Title: Plasma lipidome of three mouse strains on chow or high-fat diet with antibiotics

C57BL/6J, 129S1/SvImJ and 129S6/SvEvTac mice were kept on chow, or fed a high-fat diet with 60% of calories from fat, mostly lard, from 7 to 11 weeks of age, with plain water, vancomycin or metronidazole in the drinking water. Lipids were extracted from plasma taken after a 2-hour fast and measured by C8 reversed-phase LC-MS in positive mode, covering phospholipids, sphingolipids, cholesteryl esters and glycerolipids.

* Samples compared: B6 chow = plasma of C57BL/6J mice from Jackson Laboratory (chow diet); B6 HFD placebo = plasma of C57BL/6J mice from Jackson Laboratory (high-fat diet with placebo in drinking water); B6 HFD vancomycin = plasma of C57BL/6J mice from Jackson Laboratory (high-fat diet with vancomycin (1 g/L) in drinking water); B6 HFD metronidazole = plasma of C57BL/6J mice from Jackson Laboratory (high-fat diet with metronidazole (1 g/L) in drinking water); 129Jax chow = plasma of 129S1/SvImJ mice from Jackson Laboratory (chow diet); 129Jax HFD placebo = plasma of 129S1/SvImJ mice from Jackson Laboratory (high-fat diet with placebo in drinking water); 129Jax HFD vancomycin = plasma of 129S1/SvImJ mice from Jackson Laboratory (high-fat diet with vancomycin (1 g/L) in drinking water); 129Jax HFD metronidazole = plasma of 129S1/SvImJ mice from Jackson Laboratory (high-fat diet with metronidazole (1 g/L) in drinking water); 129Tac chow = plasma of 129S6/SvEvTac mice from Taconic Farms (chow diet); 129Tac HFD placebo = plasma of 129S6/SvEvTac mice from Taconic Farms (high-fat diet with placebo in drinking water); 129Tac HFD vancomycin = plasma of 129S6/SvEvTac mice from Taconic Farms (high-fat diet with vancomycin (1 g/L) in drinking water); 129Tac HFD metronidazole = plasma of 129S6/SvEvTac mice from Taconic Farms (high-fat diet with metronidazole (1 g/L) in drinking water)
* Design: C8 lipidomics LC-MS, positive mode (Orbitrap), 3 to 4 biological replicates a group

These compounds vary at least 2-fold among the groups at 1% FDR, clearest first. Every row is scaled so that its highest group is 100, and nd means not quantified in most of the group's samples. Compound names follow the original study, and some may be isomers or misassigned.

molecule,B6 chow,B6 HFD placebo,B6 HFD vancomycin,B6 HFD metronidazole,129Jax chow,129Jax HFD placebo,129Jax HFD vancomycin,129Jax HFD metronidazole,129Tac chow,129Tac HFD placebo,129Tac HFD vancomycin,129Tac HFD metronidazole
PC P-36:5,94,3,3,4,100,7,8,8,97,6,6,5
CE 20:5,73,11,10,10,95,11,15,14,100,12,11,11
TG 54:8,67,16,15,13,61,8,9,6,100,5,8,2
SM 18:1;O2/14:0,9,27,26,28,29,83,100,99,21,76,75,76
TG 56:9,64,23,30,26,59,16,17,14,100,14,16,11
TG 54:7,94,25,24,23,81,16,19,15,100,15,18,11
TG 58:11,88,33,42,42,69,14,13,12,100,11,12,9
TG 60:12,90,32,45,43,60,15,17,13,100,18,19,16
TG 56:8,64,21,23,24,59,18,21,18,100,24,24,15
PE P-36:4 or PE O-36:5,17,29,38,37,39,70,87,80,30,69,100,72
LPC 14:0,100,78,89,78,53,24,36,37,61,33,32,29
TG 52:0,12,26,24,33,17,56,48,36,19,71,100,64
PS 34:0,53,17,15,15,96,23,32,32,100,22,24,19
TG 58:8,62,24,31,27,62,28,25,23,100,30,34,25
SM 18:1;O2/18:2,16,44,49,60,36,94,100,100,26,96,88,76
SM 18:1;O2/20:0,22,46,44,52,41,86,90,100,34,100,84,97
DG 36:1,6,25,18,18,23,51,74,64,20,68,100,52
CE 22:4,100,22,14,18,58,26,28,27,53,23,19,22
PE P-38:5 or PE O-38:6,22,28,28,30,62,74,100,94,44,69,95,79
LPC 16:1,100,63,66,62,50,27,33,36,55,37,32,27
PE P-34:2 or PE O-34:3,18,22,28,22,55,55,64,65,75,58,100,70
TG 58:10,65,44,63,52,71,26,35,28,100,33,32,26
TG 52:1,15,26,28,26,22,58,44,41,23,58,100,51
TG 56:7,77,36,43,38,72,37,38,30,100,41,45,34
Cer 18:1;O2/16:0,19,63,61,67,48,84,100,94,17,73,90,43
TG 52:6,94,32,43,35,79,35,36,23,100,26,39,18
PE P-38:4 or PE O-38:5,34,58,59,61,32,72,88,84,31,84,100,83
PC P-34:1 or PC O-34:2,54,32,36,33,100,66,74,84,80,68,89,71
PC 34:4,58,97,100,95,43,34,45,35,27,25,25,18
PC P-16:0/20:4 or PC O-16:1/20:4,30,38,45,42,53,63,78,78,47,73,100,71
DG 38:5,34,97,91,82,21,74,96,100,16,75,98,88
PC P-34:2 or PC O-34:3,29,32,40,32,48,44,56,60,64,63,100,70
CE 16:1,100,49,54,47,71,34,37,34,61,35,35,34
PC 32:1,100,59,57,60,54,34,42,41,45,40,46,32
TG 50:0,19,27,28,29,29,52,35,34,34,55,100,45
PC 38:4,35,84,93,96,42,80,100,99,35,99,96,78
PE P-38:6 or PE O-38:7,34,39,46,40,72,74,100,86,67,74,74,64
SM 18:1;O2/18:0,34,53,53,60,57,76,97,95,42,100,87,84
SM 18:1;O2/24:0,76,43,39,42,100,49,66,75,97,71,70,71
TG 58:6,38,29,38,25,48,72,70,46,64,67,100,62
PC 32:2,100,79,86,76,88,45,55,48,66,40,44,36
TG 58:7,57,30,45,30,78,61,63,48,100,65,83,56
PS 18:0_22:6,100,50,53,45,53,32,35,38,55,36,43,35
PC 36:1,43,56,61,55,45,70,86,80,45,94,100,85
PC 36:0,32,57,66,59,56,75,97,98,50,100,99,88
PC P-38:3 or PC O-38:4,39,49,53,51,51,78,87,100,39,80,87,74
LPE 22:6,100,52,59,47,62,28,42,43,71,47,51,33
LPC 20:4,51,77,100,92,36,53,79,78,34,74,62,52
Cer 18:1;O2/22:0,59,100,91,94,57,79,90,87,28,64,71,61
PC P-38:5 or PC O-38:6,50,37,44,40,78,67,98,98,78,77,100,98
TG 56:2,64,26,37,29,60,76,64,48,75,44,100,49
TG 56:4,47,29,43,30,58,64,57,40,69,58,100,50
PE 36:3,37,45,48,47,59,77,95,77,64,73,100,62
PE 40:6,63,32,27,33,80,42,48,42,100,40,52,38
LPE 16:0,99,55,53,55,75,41,52,46,100,59,64,54
PC 30:0,100,94,96,99,61,45,56,58,52,53,63,48
PC 34:3,100,85,84,81,58,48,58,55,53,51,52,46
PC P-40:6 or PC O-40:7,41,53,53,55,56,79,85,100,42,78,83,73
TG 52:5,87,34,46,36,100,42,54,39,88,43,58,31
TG 54:2,38,34,41,38,39,67,61,48,46,64,100,54
PE 34:0,100,63,65,62,90,36,49,50,97,59,68,50
PC 36:4,56,90,93,100,51,81,96,90,42,87,82,71
PC P-36:0 or PC O-36:1,36,67,83,66,70,79,100,96,65,94,100,92
PE 38:6,77,38,44,44,100,54,52,48,96,49,50,36
PC 40:10,99,75,79,75,97,55,63,66,100,59,52,42
CE 20:4,49,80,82,83,55,84,99,100,49,97,95,84
DG 34:1,30,42,36,33,42,63,90,70,30,67,100,47
TG 46:2,19,25,24,24,52,61,46,41,47,48,100,45
TG 56:3,73,34,54,36,68,86,72,53,80,55,100,64
PC P-36:3 or PC O-36:4,47,51,56,56,61,75,88,100,47,72,82,65
TG 48:3,62,29,37,31,91,77,54,47,98,48,100,39
TG 50:4,90,32,43,33,100,59,51,43,97,45,76,36
TG 48:2,66,30,40,34,100,62,60,60,91,57,95,46
PE 36:1,35,45,57,51,51,61,70,64,55,71,100,71
LPC 22:6,100,68,82,68,59,35,48,58,63,61,47,39
TG 50:1,38,31,39,34,44,59,52,46,55,59,100,49
PS P-36:1 or PS O-36:2,41,50,67,64,58,74,92,94,55,74,93,100
LPE 20:4,78,86,88,87,48,60,100,79,48,89,100,67
TG 50:3,92,40,52,41,100,64,60,52,88,63,94,40
LPE 18:2,57,62,61,60,42,44,74,58,56,76,100,57
PE P-36:2 or PE O-36:3,54,66,58,56,48,62,77,77,75,76,100,96
PS P-36:0 or PS O-36:1,36,47,71,51,50,56,81,83,41,80,100,90
DG 36:4,55,47,46,37,89,64,95,76,78,72,100,44
DG 34:2,46,46,37,36,65,63,100,79,42,59,83,36
LPC 18:1,100,77,84,78,60,46,68,65,68,82,77,66
Cer 18:1;O2/24:1,100,77,79,82,84,48,61,64,75,63,69,42
TG 52:4,94,58,60,52,99,69,76,55,100,70,97,50

Lipids carrying eicosapentaenoic acid or other highly unsaturated chains, such as PC P-36:5, CE 20:5 and triglycerides with 7 to 12 double bonds, peak in chow-fed mice, matching the omega-3 content of chow. Sphingomyelins and Cer 18:1;O2/16:0 instead rise under the high-fat diet. The lysophosphatidylcholines LPC 14:0 and LPC 16:1 are higher on chow.